## Phosphorylation sites in mouse liver across diet, insulin challenge and PKC epsilon inhibitor treatment

Livers were taken from mice fed chow or a high-fat diet for eight weeks, either without insulin or after an insulin challenge. Some high-fat-fed mice received vehicle and others received CIDD-0150612 over the final two weeks. CIDD-0150612 is an inhibitor of protein kinase C epsilon derived from the ROCK inhibitor Y-27632, and may retain some ROCK1 inhibition. Phosphopeptides were enriched from liver digests with titanium dioxide and quantified by data-independent acquisition.

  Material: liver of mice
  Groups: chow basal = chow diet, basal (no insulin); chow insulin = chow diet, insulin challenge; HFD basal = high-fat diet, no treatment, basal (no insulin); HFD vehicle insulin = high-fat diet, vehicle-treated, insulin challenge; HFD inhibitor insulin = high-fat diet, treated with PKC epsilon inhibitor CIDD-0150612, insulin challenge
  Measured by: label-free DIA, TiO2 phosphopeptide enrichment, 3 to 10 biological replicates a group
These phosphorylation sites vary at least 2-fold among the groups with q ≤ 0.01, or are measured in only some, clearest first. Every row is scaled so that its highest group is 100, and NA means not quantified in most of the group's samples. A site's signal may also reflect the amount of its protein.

  Iqsec2 S1197 – IQ motif and Sec7 domain 2 [Q5DU25] | chow basal = NA, chow insulin = <1, HFD basal = 100, HFD vehicle insulin = NA, HFD inhibitor insulin = <1
  Fbln2 S574 – Fibulin-2 [P37889] | chow basal = NA, chow insulin = NA, HFD basal = 15, HFD vehicle insulin = <1, HFD inhibitor insulin = 100
  Abcb11 S709 – Bile salt export pump [Q9QY30] | chow basal = 5, chow insulin = 86, HFD basal = 4, HFD vehicle insulin = 100, HFD inhibitor insulin = 32
  Pde3b S296 – Phosphodiesterase [Q61409] | chow basal = 9, chow insulin = 100, HFD basal = 6, HFD vehicle insulin = 91, HFD inhibitor insulin = 44
  Eif5b S172 – Eukaryotic translation initiation factor 5B [Q05D44] | chow basal = NA, chow insulin = <1, HFD basal = 100, HFD vehicle insulin = NA, HFD inhibitor insulin = NA
  Ethe1 S14 – Persulfide dioxygenase ETHE1, mitochondrial [Q9DCM0] | chow basal = 100, chow insulin = 59, HFD basal = 32, HFD vehicle insulin = 20, HFD inhibitor insulin = 13
  Slco2b1 S312 – Solute carrier organic anion transporter family member [Q8BXB6] | chow basal = 100, chow insulin = 59, HFD basal = 51, HFD vehicle insulin = 39, HFD inhibitor insulin = 3
  Noc2l S673 and/or S674 – NOC2 like nucleolar associated transcriptional repressor [Q9WV70] | chow basal = 2, chow insulin = 100, HFD basal = 13, HFD vehicle insulin = NA, HFD inhibitor insulin = 82
  Ca14 S325 – Carbonic anhydrase 14 [Q9WVT6] | chow basal = 100, chow insulin = 77, HFD basal = 28, HFD vehicle insulin = 39, HFD inhibitor insulin = 14
  Phldb2 S414 – Pleckstrin homology like domain, family B, member 2 [Q8K1N2] | chow basal = 6, chow insulin = 100, HFD basal = 58, HFD vehicle insulin = 92, HFD inhibitor insulin = 95
  Abcb11 S706 – Bile salt export pump [Q9QY30] | chow basal = 14, chow insulin = 100, HFD basal = 11, HFD vehicle insulin = 80, HFD inhibitor insulin = 51
  Sec16a S1371 – Protein transport protein Sec16A [E9QAT4] | chow basal = 5, chow insulin = 38, HFD basal = 64, HFD vehicle insulin = 97, HFD inhibitor insulin = 100
  Abcb11 S703 – Bile salt export pump [Q9QY30] | chow basal = 14, chow insulin = 100, HFD basal = 12, HFD vehicle insulin = 80, HFD inhibitor insulin = 51
  Abcb11 S701 – Bile salt export pump [Q9QY30] | chow basal = 14, chow insulin = NA, HFD basal = 13, HFD vehicle insulin = 100, HFD inhibitor insulin = 64
  Polr1f S318 and/or S325 – DNA-directed RNA polymerase I subunit RPA43 [Q78WZ7] | chow basal = NA, chow insulin = 7, HFD basal = 63, HFD vehicle insulin = 100, HFD inhibitor insulin = 70
  Bhmt S330 – Betaine--homocysteine S-methyltransferase 1 [O35490] | chow basal = 61, chow insulin = 100, HFD basal = 29, HFD vehicle insulin = 22, HFD inhibitor insulin = 12
  Irs1 Y935 – Insulin receptor substrate 1 [P35569] | chow basal = NA, chow insulin = 81, HFD basal = 16, HFD vehicle insulin = 100, HFD inhibitor insulin = 67
  Cyp3a11 S134 – Cytochrome P450 3A11 [Q64459] | chow basal = 69, chow insulin = 100, HFD basal = 17, HFD vehicle insulin = NA, HFD inhibitor insulin = 23
  Trip11 T1843 – Thyroid hormone receptor interactor 11 [E9Q512] | chow basal = 10, chow insulin = 57, HFD basal = 100, HFD vehicle insulin = 77, HFD inhibitor insulin = 87
  Wdr37 S22 – WD repeat domain 37 [Q8CBE3] | chow basal = 100, chow insulin = 84, HFD basal = 37, HFD vehicle insulin = 37, HFD inhibitor insulin = 18
  Mreg S213 – Melanoregulin [Q6NVG5] | chow basal = 72, chow insulin = 100, HFD basal = 39, HFD vehicle insulin = 43, HFD inhibitor insulin = 24
  Lsr S436 – Lipolysis-stimulated lipoprotein receptor [Q99KG5] | chow basal = 32, chow insulin = 88, HFD basal = 36, HFD vehicle insulin = 81, HFD inhibitor insulin = 100
  Abhd15 S425 – Abhydrolase domain containing 15 [Q5F2F2] | chow basal = 25, chow insulin = 100, HFD basal = 30, HFD vehicle insulin = 100, HFD inhibitor insulin = 63
  Erc1 S811 – ELKS/RAB6-interacting/CAST family member 1 [Q99MI1] | chow basal = 49, chow insulin = 100, HFD basal = NA, HFD vehicle insulin = 65, HFD inhibitor insulin = 47
  Akt1s1 T247 – AKT1 substrate 1 [Q9D1F4] | chow basal = 24, chow insulin = 100, HFD basal = 22, HFD vehicle insulin = 99, HFD inhibitor insulin = 82
  Ephx1 S47 – Epoxide hydrolase [Q9D379] | chow basal = 67, chow insulin = 100, HFD basal = 29, HFD vehicle insulin = 19, HFD inhibitor insulin = 13
  Lsr S473 – Lipolysis-stimulated lipoprotein receptor [Q99KG5] | chow basal = 28, chow insulin = 47, HFD basal = 43, HFD vehicle insulin = 57, HFD inhibitor insulin = 100
  Abcc3 S906 – Canalicular multispecific organic anion transporter 2 [B2RX12] | chow basal = 100, chow insulin = 94, HFD basal = 29, HFD vehicle insulin = 36, HFD inhibitor insulin = 29
  Gsk3b S9 – Glycogen synthase kinase-3 beta [Q9WV60] | chow basal = 31, chow insulin = 100, HFD basal = 35, HFD vehicle insulin = 95, HFD inhibitor insulin = 73
  Wdr37 S24 – WD repeat domain 37 [Q8CBE3] | chow basal = 100, chow insulin = 80, HFD basal = 35, HFD vehicle insulin = 30, HFD inhibitor insulin = 18
  Gstm1 T34 – Glutathione S-transferase Mu 1 [P10649] | chow basal = 35, chow insulin = 100, HFD basal = 50, HFD vehicle insulin = 31, HFD inhibitor insulin = 21
  Cfh S884 – Complement factor H [P06909] | chow basal = 44, chow insulin = 58, HFD basal = 24, HFD vehicle insulin = 39, HFD inhibitor insulin = 100
  Appl1 S401 – DCC-interacting protein 13-alpha [Q8K3H0] | chow basal = 63, chow insulin = 22, HFD basal = 33, HFD vehicle insulin = 100, HFD inhibitor insulin = 99
  Cfh S883 – Complement factor H [P06909] | chow basal = 44, chow insulin = 58, HFD basal = 24, HFD vehicle insulin = 43, HFD inhibitor insulin = 100
  Deptor S260 – DEP domain containing MTOR-interacting protein [Q570Y9] | chow basal = 100, chow insulin = 83, HFD basal = 36, HFD vehicle insulin = 37, HFD inhibitor insulin = 22
  Acot1 S56 – Acyl-coenzyme A thioesterase 1 [O55137] | chow basal = 83, chow insulin = 100, HFD basal = 68, HFD vehicle insulin = 75, HFD inhibitor insulin = 26
  Ugdh T474 – UDP-glucose 6-dehydrogenase [O70475] | chow basal = 90, chow insulin = 100, HFD basal = 49, HFD vehicle insulin = 40, HFD inhibitor insulin = 38
  Gstm1 S27 – Glutathione S-transferase Mu 1 [P10649] | chow basal = 84, chow insulin = 100, HFD basal = 54, HFD vehicle insulin = 58, HFD inhibitor insulin = 33
  Gm7694 S221 – Predicted gene 7694 [J3QNH8] | chow basal = 41, chow insulin = 51, HFD basal = 38, HFD vehicle insulin = 45, HFD inhibitor insulin = 100
  Cdh11 S714 – Cadherin-11 [P55288] | chow basal = 35, chow insulin = 29, HFD basal = 34, HFD vehicle insulin = 31, HFD inhibitor insulin = 100
  Tagln2 S163 – Transgelin-2 [Q9WVA4] | chow basal = 45, chow insulin = 29, HFD basal = 58, HFD vehicle insulin = 60, HFD inhibitor insulin = 100
  Nos1ap S367 and/or S370 – Carboxyl-terminal PDZ ligand of neuronal nitric oxide synthase protein [Q9D3A8] | chow basal = 40, chow insulin = 50, HFD basal = 42, HFD vehicle insulin = 51, HFD inhibitor insulin = 100
  Pdap1 S178 – 28 kDa heat- and acid-stable phosphoprotein [Q3UHX2] | chow basal = 100, chow insulin = 75, HFD basal = 47, HFD vehicle insulin = 42, HFD inhibitor insulin = 35
  Sptbn2 S2364 – Spectrin beta chain [Q68FG2] | chow basal = 80, chow insulin = 100, HFD basal = 54, HFD vehicle insulin = 45, HFD inhibitor insulin = 25
  Pfkfb2 S486 – 6-phosphofructo-2-kinase/fructose-2,6-bisphosphatase 2 [P70265] | chow basal = 37, chow insulin = 100, HFD basal = 31, HFD vehicle insulin = 90, HFD inhibitor insulin = 59
  Tacc2 S419 – Transforming, acidic coiled-coil containing protein 2 [Q9JJG0] | chow basal = 54, chow insulin = 52, HFD basal = 40, HFD vehicle insulin = 48, HFD inhibitor insulin = 100
  Myo18a S51 and/or S52 – Unconventional myosin-XVIIIa [Q9JMH9] | chow basal = 90, chow insulin = 100, HFD basal = 48, HFD vehicle insulin = 46, HFD inhibitor insulin = 33
  Slc1a2 S520 – Amino acid transporter [P43006] | chow basal = 93, chow insulin = 100, HFD basal = 46, HFD vehicle insulin = 53, HFD inhibitor insulin = 30
  Eif4b S283 – Eukaryotic translation initiation factor 4B [Q8BGD9] | chow basal = 100, chow insulin = 74, HFD basal = 54, HFD vehicle insulin = 52, HFD inhibitor insulin = 36
  Abcg2 S13 – ATP binding cassette subfamily G member 2 (Junior blood group) [Q7TMS5] | chow basal = 76, chow insulin = 100, HFD basal = 78, HFD vehicle insulin = 87, HFD inhibitor insulin = 40
  Erbin S1150 – Erbin [Q80TH2] | chow basal = NA, chow insulin = 93, HFD basal = 38, HFD vehicle insulin = 100, HFD inhibitor insulin = 98
  Gsta3 S202 – Glutathione S-transferase A3 [P30115] | chow basal = 100, chow insulin = 80, HFD basal = 45, HFD vehicle insulin = 54, HFD inhibitor insulin = 31
  Dnajc12 S166 – DnaJ heat shock protein family (Hsp40) member C12 [Q9R022] | chow basal = 34, chow insulin = 51, HFD basal = 41, HFD vehicle insulin = 45, HFD inhibitor insulin = 100
  Fam114a1 T197 – Protein Noxp20 [Q9D281] | chow basal = 37, chow insulin = 47, HFD basal = 75, HFD vehicle insulin = 85, HFD inhibitor insulin = 100
  Rassf6 S155 – Ras association domain-containing protein 6 [Q80UQ2] | chow basal = 39, chow insulin = 100, HFD basal = 35, HFD vehicle insulin = 71, HFD inhibitor insulin = 71
  Nab2 S479 – NGFI-A-binding protein 2 [Q61127] | chow basal = 70, chow insulin = 33, HFD basal = 65, HFD vehicle insulin = 48, HFD inhibitor insulin = 100
  Nav2 S290 [E9Q842] | chow basal = 100, chow insulin = 88, HFD basal = 64, HFD vehicle insulin = 51, HFD inhibitor insulin = 41
  Mtfr1l S38 – Mitochondrial fission regulator 1-like [Q9CWE0] | chow basal = 100, chow insulin = 91, HFD basal = 35, HFD vehicle insulin = 49, HFD inhibitor insulin = 49
  Golm1 S213 – Golgi membrane protein 1 [Q91XA2] | chow basal = 100, chow insulin = 59, HFD basal = 35, HFD vehicle insulin = 42, HFD inhibitor insulin = 72
  Septin10 S413 and/or S414 – Septin [Q8C650] | chow basal = 82, chow insulin = 100, HFD basal = 53, HFD vehicle insulin = 56, HFD inhibitor insulin = 35
  Acsl1 S621 – Long-chain-fatty-acid--CoA ligase [P41216] | chow basal = 81, chow insulin = 75, HFD basal = 100, HFD vehicle insulin = 84, HFD inhibitor insulin = 42
  Afdn S1795 – Afadin [Q9QZQ1] | chow basal = 37, chow insulin = 92, HFD basal = 37, HFD vehicle insulin = 92, HFD inhibitor insulin = 100
  Lad1 S62 – Ladinin-1 [P57016] | chow basal = 62, chow insulin = 74, HFD basal = 100, HFD vehicle insulin = 77, HFD inhibitor insulin = 37
  Fndc3b S208 – Fibronectin type III domain-containing protein 3B [Q6NWW9] | chow basal = NA, chow insulin = 42, HFD basal = 54, HFD vehicle insulin = 65, HFD inhibitor insulin = 100
  Tbc1d4 S595 – TBC1 domain family member 4 [Q8BYJ6] | chow basal = 41, chow insulin = 84, HFD basal = 58, HFD vehicle insulin = 100, HFD inhibitor insulin = 89
  Shroom2 S330 – Protein Shroom2 [A2ALU4] | chow basal = 42, chow insulin = 100, HFD basal = 43, HFD vehicle insulin = 98, HFD inhibitor insulin = 80
  Serping1 S41 – Plasma protease C1 inhibitor [P97290] | chow basal = 52, chow insulin = 60, HFD basal = 45, HFD vehicle insulin = 51, HFD inhibitor insulin = 100
  Arvcf S334 – Splicing regulator ARVCF [P98203] | chow basal = 100, chow insulin = 77, HFD basal = 58, HFD vehicle insulin = 45, HFD inhibitor insulin = 43
  Tmem51 S114 – Transmembrane protein 51 [Q99LG1] | chow basal = 100, chow insulin = 86, HFD basal = 52, HFD vehicle insulin = 44, HFD inhibitor insulin = 61
  Carhsp1 S42 – Calcium-regulated heat stable protein 1 [Q9CR86] | chow basal = 46, chow insulin = 56, HFD basal = 65, HFD vehicle insulin = 100, HFD inhibitor insulin = 77
  Ppfibp2 S405 – PTPRF interacting protein, binding protein 2 (liprin beta 2) [O35711] | chow basal = 100, chow insulin = 92, HFD basal = 54, HFD vehicle insulin = 43, HFD inhibitor insulin = 44
  Nab2 S162 – NGFI-A-binding protein 2 [Q61127] | chow basal = 65, chow insulin = 45, HFD basal = 71, HFD vehicle insulin = 71, HFD inhibitor insulin = 100
  Tacc2 S771 – Transforming, acidic coiled-coil containing protein 2 [Q9JJG0] | chow basal = 64, chow insulin = 53, HFD basal = 49, HFD vehicle insulin = 60, HFD inhibitor insulin = 100
  Nab2 S159 – NGFI-A-binding protein 2 [Q61127] | chow basal = 69, chow insulin = 49, HFD basal = 72, HFD vehicle insulin = 68, HFD inhibitor insulin = 100

Known targets of the insulin–Akt pathway, such as AKT1 substrate 1 (PRAS40) T247 and GSK-3 beta S9, are roughly two- to four-fold higher in every insulin-challenged group than in either basal group. Sites on hepatic metabolic and detoxifying proteins, including ETHE1, betaine–homocysteine methyltransferase and epoxide hydrolase, are highest on chow and lower with high-fat feeding. These are site-level intensities that have not been corrected for protein abundance, so diet-related differences may partly reflect changes in the amount of each protein.